**Phosphosite time course in mouse Hepa 1-6 hepatoma cells treated with 11,12-EET or vehicle**

11,12-epoxyeicosatrienoic acid (11,12-EET) is a lipid mediator made from arachidonic acid by cytochrome P450 epoxygenases. It is best known for its effects on blood vessels and has been linked to hepatic insulin sensitivity. Mouse Hepa 1-6 liver cancer cells were left untreated or exposed to 11,12-EET or its DMSO vehicle for 5, 15 or 30 minutes. Phosphopeptides were then enriched on titanium dioxide and quantified label-free.

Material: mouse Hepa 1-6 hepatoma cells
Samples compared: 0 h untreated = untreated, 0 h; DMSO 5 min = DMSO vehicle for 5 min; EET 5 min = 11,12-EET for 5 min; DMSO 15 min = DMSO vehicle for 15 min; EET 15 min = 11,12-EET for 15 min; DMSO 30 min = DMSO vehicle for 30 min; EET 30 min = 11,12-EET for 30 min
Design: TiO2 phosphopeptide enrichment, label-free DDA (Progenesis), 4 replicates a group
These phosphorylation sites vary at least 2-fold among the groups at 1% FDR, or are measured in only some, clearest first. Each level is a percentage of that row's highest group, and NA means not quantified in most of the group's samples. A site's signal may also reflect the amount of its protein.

gene	site	accession	0 h untreated	DMSO 5 min	EET 5 min	DMSO 15 min	EET 15 min	DMSO 30 min	EET 30 min
Wbp11	S361	Q923D5	1	28	100	17	97	NA	12
Ptges3	S151	Q9R0Q7	4	36	100	24	71	2	10
Bclaf3	S307	A2AG58	7	8	19	61	100	68	66
Cluap1	S324	Q8R3P7	5	57	100	27	69	3	13
Pak2	S197	Q8CIN4	46	8	9	35	17	100	43
Brd3	S280	Q8K2F0	18	27	74	36	100	25	51
Ube4b	S101	Q9ES00	16	68	100	38	66	15	27
Mphosph10	S172	Q810V0	4	58	100	35	77	19	42
Wdr33	S999	Q8K4P0	10	19	62	36	100	31	38
Htatsf1	S621	Q8BGC0	12	40	100	25	78	8	25
Nol8	S1065	Q3UHX0	6	75	100	26	87	7	20
Nelfe	S51	P19426	20	27	100	27	53	32	27
Uso1	S940	Q9Z1Z0	23	58	100	56	84	16	39
Npm3	S155	Q9CPP0	15	39	100	31	76	12	25
Ppp1r12a	T694	Q9DBR7	21	40	15	47	35	100	86
Nucks1	S79	Q80XU3	9	88	100	99	18	7	11
Thrap3	S669	Q569Z6	23	52	87	78	100	92	92
Ubxn7	S266	Q6P5G6	22	100	72	44	43	17	13
Pdap1	S63	Q3UHX2	18	71	100	60	88	18	36
Erf	S327	P70459	11	28	45	62	100	69	87
Reps1	S273	O54916	5	16	100	11	30	13	29
Cavin2	S218	Q63918	27	70	100	45	76	20	48
Serbp1	S243	Q9CY58	13	31	100	12	32	21	6
Bard1	T381	O70445	100	72	16	65	15	53	38
Spata13	S82	Q5DU57	33	23	6	53	34	100	67
Cc2d1b	T586	Q8BRN9	56	78	100	90	53	9	22
Tnks1bp1	S927	P58871	100	10	24	40	51	82	67
Cggbp1	S94	Q8BHG9	97	100	22	61	23	76	9
Raf1	S642	Q99N57	20	38	46	100	25	6	12
Frmd4b	S916	Q920B0	10	100	43	15	15	12	10
Lrrfip2	S18	Q91WK0	100	59	71	29	13	33	18
Bcl7c	S97	O08664	29	100	87	30	60	18	19
Zc3hc1	S353	Q80YV2	30	36	60	47	100	47	76
Rpap3	S122	Q9D706	7	69	98	35	100	17	37
Rnps1	S157	Q99M28	16	47	64	100	97	83	83
Rxra	S22	P28700	62	53	53	100	28	14	8
Etv3	S139	Q8R4Z4	32	39	10	53	34	100	80
Camk1	S324	Q91YS8	22	97	100	27	35	28	13
Clspn	S84	Q80YR7	12	73	100	50	91	25	51
Cmtr1	S54	Q9DBC3	12	83	100	45	87	27	54
Ywhae	S210	P62259	78	24	22	10	34	78	100
Atg2b	S1017	Q80XK6	39	67	100	97	51	14	26
Mov10	S970	P23249	79	40	15	12	76	73	100
Calu	S69	O35887	39	35	39	58	42	100	92
Eif4b	S498	Q8BGD9	24	55	69	63	94	71	100
Ftsj3	S336	Q9DBE9	28	59	100	44	61	28	48
Eif5	S388	P59325	13	24	100	12	39	8	11
Wdr3	S252	Q8BHB4	14	47	100	40	70	23	51
Zzef1	S1538	Q5SSH7	27	48	100	38	69	35	38
Eps15	S798	P42567	32	89	100	47	78	49	29
Serbp1	S329	Q9CY58	23	73	93	54	100	61	59
Git1	S397	Q68FF6	22	68	100	55	82	30	56
Eed	S46	Q921E6	14	67	100	44	87	17	40
Cd2ap	S86	Q9JLQ0	74	17	11	48	35	100	100
Top2b	S1363	Q64511	97	97	100	100	35	16	36
Hnrnpc	S306	Q9Z204	43	66	100	54	70	29	47
Rin1	S198	Q921Q7	69	30	16	15	64	94	100
Necap2	S181	Q9D1J1	73	18	26	65	57	100	85
Zcchc8	S601	Q9CYA6	40	27	11	68	24	100	41
Rps6	S240	P62754	45	47	62	63	100	40	68
Agfg1	S362	Q8K2K6	37	95	100	46	45	58	21
Mical3	S1404	Q8CJ19	64	15	16	62	44	100	63
Rplp0	S307	P14869	40	68	100	67	82	21	43
Mast3	S750	Q3U214	94	53	61	57	27	91	100
Wdr75	S781	Q3U821	33	69	100	68	91	32	54
Washc2	S1049	Q6PGL7	23	73	100	38	62	22	39
Txlng	S79	Q8BHN1	19	25	60	53	100	82	68
Apc	S2125	Q61315	89	22	23	12	33	100	87
Tgs1	S431	Q923W1	80	86	87	100	38	17	17
Tssc4	S64	Q9JHE7	79	78	100	77	53	16	30
Rrp15	S19	Q9CYX7	85	66	20	75	90	100	84
Hsp90ab1	S261	P11499	38	60	100	56	64	22	38
Topors	S911	Q80Z37	18	78	100	52	97	32	71
Uri1	S439	Q3TLD5	35	49	100	37	52	48	45
Peak1	S818	Q69Z38	100	29	33	65	40	88	74
Yju2b	S300	Q9D516	14	23	100	32	77	35	41
Mast3	S370	Q3U214	99	79	94	100	48	24	30
Ccdc12	S165	Q8R344	39	68	100	55	84	30	49
Prrc2c	S613	Q3TLH4	37	47	88	47	100	38	64
Itprid2	S643	Q922B9	30	67	99	64	100	61	80
Kat7	S12	Q5SVQ0	51	60	85	51	100	32	50
Mef2d	S251	Q63943	66	20	34	82	100	74	88
Nkapl	S141	Q5SZT7	79	33	14	26	57	72	100
Kif23	T906	E9Q5G3	29	38	100	35	58	40	36
Cobll1	S897	Q3UMF0	44	52	100	46	76	37	50
Eif4b	S597	Q8BGD9	26	81	100	41	49	32	39
Ddx27	S25	Q921N6	43	71	100	65	80	30	56
Uri1	S242	Q3TLD5	72	84	100	92	55	24	40
Foxk1	S209	P42128	100	87	81	82	56	18	29
Gemin8	S181	Q8BHE1	56	35	34	46	24	100	76
Cgn	S134	P59242	46	81	100	99	51	23	29
Mllt3	S420	A2AM29	18	69	100	50	80	18	31
Top2b	S1453	Q64511	92	100	86	100	47	19	31
Btf3	S199	Q64152	72	70	100	61	50	17	26
Wee1	S150	P47810	93	100	79	58	39	32	32
Myo9b	S1396	Q9QY06	21	59	59	60	100	76	70
Caskin2	S403	Q8VHK1	65	45	33	80	46	100	87
Shroom2	S935	A2ALU4	23	35	48	65	86	74	100
Camk1	T323	Q91YS8	25	100	87	33	45	34	26
Znf330	S287	Q922H9	39	69	100	62	63	32	61
Gabpb2	S218	P81069	27	75	83	68	100	42	41
Mki67	S1836	E9PVX6	71	100	76	59	63	37	27
Itprid2	S640	Q922B9	100	35	28	48	31	87	67
Tlk2	S46	O55047	76	31	36	79	58	90	100
Eif3b	S40	Q8JZQ9	36	68	100	59	86	34	50
Sf3a1	S329	Q8K4Z5	49	61	100	59	63	38	55
Nherf1	S297	P70441	100	69	46	63	35	31	39
Wdhd1	S377	P59328	32	92	100	56	62	22	31
Usp4	S680	P35123	39	65	100	51	72	26	41
Hsp90b1	S306	P08113	43	36	65	74	63	89	100
Mfap1	S133	Q9CQU1	33	64	100	52	92	40	62
Prpf38a	S194	Q4FK66	29	67	100	59	87	31	54
Lrba	S1770	Q9ESE1	100	81	78	91	37	20	21
Mdc1	S1443	Q5PSV9	100	100	84	58	57	44	49
Rai14	S914	Q9EP71	100	46	48	40	24	57	56
Pwp2	S902	Q8BU03	30	77	100	59	86	43	62
Gigyf2	S243	Q6Y7W8	38	78	100	36	70	47	58
Dpf2	T248	Q61103	27	40	47	58	100	54	51
Pnn	S380	O35691	100	49	34	24	77	97	82
Lima1	S720	Q9ERG0	75	75	70	49	28	100	51
Cdk11b	S270	P24788	88	85	76	100	42	21	24
Rbm28	S239	Q8CGC6	36	63	96	61	100	33	44
Plekhg3	S432	Q4VAC9	92	65	56	42	21	100	63
Dkc1	S455	Q9ESX5	21	79	93	50	100	46	73
Taf1	S1823	Q80UV9	99	42	54	52	43	100	100
Sorbs2	S27	Q3UTJ2	67	54	44	49	29	100	78
Tra2a	S237	Q6PFR5	32	49	100	59	93	46	46
Gtse1	S311	Q8R080	95	71	28	80	75	100	83
Clasp1	S246	Q80TV8	93	100	74	36	23	25	28
Hirip3	S208	Q8BLH7	67	100	87	42	69	31	35
Myo18a	S983	Q9JMH9	46	29	36	98	59	93	100
Specc1l	S386	Q2KN98	74	70	100	58	71	31	66
Khdc4	S570	Q3TCX3	27	64	100	59	94	42	62
Plec	T4037	Q9QXS1	66	43	28	40	29	100	59
Fgd1	S116	P52734	67	43	28	65	50	100	67
Map2k4	S88	P47809	27	41	72	83	100	98	78
Sf3a1	S357	Q8K4Z5	61	65	100	62	76	43	57
Rab7a	S72	P51150	59	54	29	76	39	100	90
Dek	S33	Q7TNV0	46	66	100	57	61	30	43
Zfx	S269	P17012	100	80	67	77	50	30	43
Dok1	S269	P97465	25	52	100	34	52	57	35
Krt8	S22	P11679	71	61	42	76	94	100	99
Kif18b	S814	Q6PFD6	32	56	79	66	100	72	66
Matr3	S188	Q8K310	36	55	78	65	100	59	67
Znf496	S182	Q5SXI5	100	82	69	92	50	25	32
Clk2	S141	O35491	31	52	62	84	100	72	82
Zfyve19	S219	Q9DAZ9	51	60	100	50	74	31	57
Unc119	S41	Q9Z2R6	27	74	89	68	100	29	55
Tbc1d22a	T148	Q8R5A6	33	34	43	74	51	100	77
Tbc1d1	S521	Q60949	75	33	32	43	31	100	86
Camsap2	S439	Q8C1B1	69	70	100	45	65	66	65
Rplp2	S105	P99027	55	71	82	56	100	28	65
Top2a	S1333	Q01320	55	78	100	50	80	31	61
Hdgf	T200	P51859	78	75	100	68	73	34	57
Mepce	S126	Q8K3A9	33	54	100	44	59	31	43
Tlk2	S35	O55047	26	89	100	45	83	35	36
Rplp1	S104	P47955	56	81	100	81	90	36	68
Krt20	S13	Q9D312	43	46	100	48	63	43	49
Tjp1	T1423	P39447	33	60	55	70	100	60	45
Crnkl1	S689	P63154	65	100	77	65	48	37	40
Pnn	S66	O35691	32	47	100	34	46	35	36
Ralbp1	S93	Q62172	42	76	100	66	85	46	62
Plch2	S211	A2AP18	27	66	96	81	100	57	63
Atg2b	S496	Q80XK6	35	45	39	39	49	100	71
Etv6	S452	P97360	70	63	63	100	45	29	30
Hnrnpc	S268	Q9Z204	64	73	100	66	83	46	56
Nufip1	S333	Q9QXX8	38	83	100	63	88	38	72
Rrp1b	S405	Q91YK2	86	100	73	79	30	52	53
Bard1	S368	O70445	33	49	100	35	84	40	41
Rere	S1107	Q80TZ9	41	67	100	68	88	49	63
Ugdh	T474	O70475	42	48	92	55	100	64	86
Cebpz	S641	P53569	44	72	100	69	96	41	67
Med12	S636	A2AGH6	37	43	51	59	83	100	58
Xrn2	S487	Q9DBR1	53	45	32	72	63	100	59
Arhgap23	S372	Q69ZH9	35	65	74	77	100	56	77
Bin1	S296	O08539	74	41	30	66	69	100	62
Epb41l2	S86	O70318	73	59	44	43	40	100	78
Chd8	S564	Q09XV5	42	76	100	51	75	31	45
Nkap	T159	Q9D0F4	85	100	85	53	45	36	33
Leo1	S221	Q5XJE5	53	57	100	39	54	31	40
Ptpn12	S448	P35831	87	56	45	39	32	100	92
Atn1	S733	O35126	39	93	100	78	94	61	66
Arap3	S1438	Q8R5G7	71	52	44	39	34	100	66
Atxn2l	S27	Q7TQH0	80	78	77	100	52	31	38
Cd2ap	S458	Q9JLQ0	100	36	34	45	33	74	58
Lemd2	S507	Q6DVA0	82	68	32	65	35	100	66
Ddx54	S40	Q8K4L0	41	78	99	66	100	47	73
Ark2n	S34	Q8BH50	100	88	33	85	60	96	49
Tpt1	S46	P63028	59	63	60	100	49	32	37
Polr1a	S1436	O35134	44	52	100	57	70	37	40
Specc1l	S982	Q2KN98	35	82	75	100	64	43	36
Champ1	S276	Q8K327	80	100	94	98	73	33	48
Spred1	S239	Q924S8	60	38	36	49	40	100	83
Tpd52l2	S180	Q9CYZ2	79	60	48	55	58	100	80
Ap3d1	S760	O54774	47	77	100	65	93	54	72
Phf14	S828	Q9D4H9	49	68	100	64	95	52	55
Nucks1	S30	Q80XU3	59	90	100	74	97	49	62
Pawr	T53	Q925B0	51	62	97	79	100	54	43
Pgam1	S31	Q9DBJ1	47	57	58	88	78	100	87
Strap	S338	Q9Z1Z2	61	84	100	84	94	39	58
Foxa2	S304	P35583	100	91	34	100	71	88	49
Nelfe	S115	P19426	46	57	100	42	58	45	46
Frmd4a	S590	Q8BIE6	56	63	79	77	100	49	38
Ranbp3	S463	Q9CT10	52	73	100	70	88	47	66
Rbm7	S203	Q9CQT2	36	64	100	48	69	48	57
Larp1	S608	Q6ZQ58	45	66	100	59	100	40	56
Eya3	S199	P97480	100	80	82	65	65	58	48
Uncharacterized	S17	Q3TQI7	46	89	100	66	82	45	56
Ulk2	S781	Q9QY01	86	65	100	56	39	35	50
Myo18a	S728	Q9JMH9	84	66	42	74	76	100	81
Prmt3	S24	Q922H1	54	74	98	61	100	43	72
Bclaf1	T400	Q8K019	73	82	100	78	77	42	57
Racgap1	T602	Q9WVM1	88	100	84	66	77	47	43
Arfgap3	S241	Q9D8S3	67	55	39	42	56	100	68
Ccdc93	S305	Q7TQK5	84	100	64	71	36	62	59
Ybx1	S207	P62960	45	49	100	45	85	45	36
Herc2	S1578	Q4U2R1	68	58	47	84	42	100	90
Ccdc86	S194	Q9JJ89	66	84	100	60	73	39	52
Gtf3c2	S214	Q8BL74	36	44	51	66	59	94	100
Map3k4	S1241	O08648	52	56	100	70	78	47	57
Fam83g	S649	Q5SWY7	37	52	100	58	86	57	78
Pak4	S266	Q8BTW9	47	65	56	85	85	100	86
Eps8l2	S242	Q99K30	44	56	77	68	95	100	92
Ndrg1	S330	Q62433	67	52	39	73	40	100	54
Gtf2f1	T389	Q3THK3	48	53	64	63	100	49	59
Ncor2	S863	Q9WU42	63	78	100	75	87	39	54
Sec31a	S531	Q3UPL0	49	69	100	81	91	57	79
Dock1	S1743	Q8BUR4	94	50	56	66	59	100	90
Tmem230	S24	Q8CIB6	68	59	98	46	39	100	58
Klf16	S113	P58334	100	91	90	87	69	72	46
Myh9	S1714	Q8VDD5	99	91	40	100	72	86	54
Aatf	S288	Q9JKX4	43	78	100	67	97	64	86
Rin1	Y35	Q921Q7	52	94	100	67	74	60	48
Prkra	S18	Q9WTX2	43	84	92	68	100	96	83
Aff4	S207	Q9ESC8	65	46	58	88	100	79	92
Tjp2	S1008	Q9Z0U1	100	92	52	72	44	98	65
Mvb12a	S168	Q78HU3	76	53	48	50	58	100	81
Arhgap45	S1022	Q3TBD2	50	83	100	66	80	40	71
Septin9	S30	Q80UG5	56	98	100	46	50	79	52
Gigyf2	S161	Q6Y7W8	58	75	100	52	58	52	43
Arfgap2	S239	Q99K28	82	61	50	58	47	100	85
Efcc1	S317	Q9JJF6	80	56	49	91	100	97	91
Mier1	S165	Q5UAK0	54	79	100	71	76	49	74
C2cd5	S295	Q7TPS5	86	70	41	85	98	100	97
Zhx3	S941	Q8C0Q2	100	79	97	78	72	46	44
Slain2	S316	Q8CI08	48	50	93	84	87	81	100
Aldoa	S39	P05064	48	53	44	85	51	100	81
Vps50	S561	Q8CI71	43	80	100	65	94	62	83
Ctnna1	T658	P26231	76	85	100	50	71	58	79
Prpsap2	S227	Q8R574	49	65	81	89	100	92	71
Dock5	S1765	B2RY04	100	64	63	64	50	86	82
G3bp1	T268	P97855	67	76	82	81	100	61	43
Bcl7a	S114	Q9CXE2	88	100	94	59	67	51	48
Rhox5	S141	P52651	84	43	49	55	51	100	83
Rem2	S296	Q8VEL9	64	69	76	83	100	50	45
Blm	S247	O88700	79	91	100	56	94	49	69
Tnks1bp1	S1136	P58871	100	60	64	56	50	49	51
Spen	S1682	Q62504	78	55	47	77	51	100	72
Adcy6	S53	Q01341	64	61	49	74	62	100	87
Itpr3	S934	P70227	45	60	49	63	49	100	100
Smarcad1	S127	Q04692	58	72	100	65	92	47	63
Fam13b	S437	Q8K2H3	53	69	100	72	54	47	47
Birc6	S485	O88738	58	80	100	65	85	47	58
Tp53bp2	S479	Q8CG79	52	48	55	55	86	76	100
Sugp1	S336	Q8CH02	50	47	93	54	100	90	81
Srrm2	T2056	Q8BTI8	48	50	66	60	100	67	68
Foxj2	S170	Q9ES18	100	66	48	96	84	89	76
Casc3	S370	Q8K3W3	60	75	100	58	87	49	60
Ddx46	S296	Q569Z5	56	74	100	57	95	49	64

Many of the most variable sites are on RNA processing, splicing and nucleolar proteins such as Wbp11, Htatsf1, Wdr33, Prpf38a, Mphosph10 and Nol8. These sites are highest after 5 or 15 minutes of 11,12-EET and lower in the matched DMSO samples. The vehicle alone also shifts some sites relative to untreated cells, so EET effects are best judged against the DMSO group at the same time point, and the values are phosphopeptide levels not corrected for protein abundance.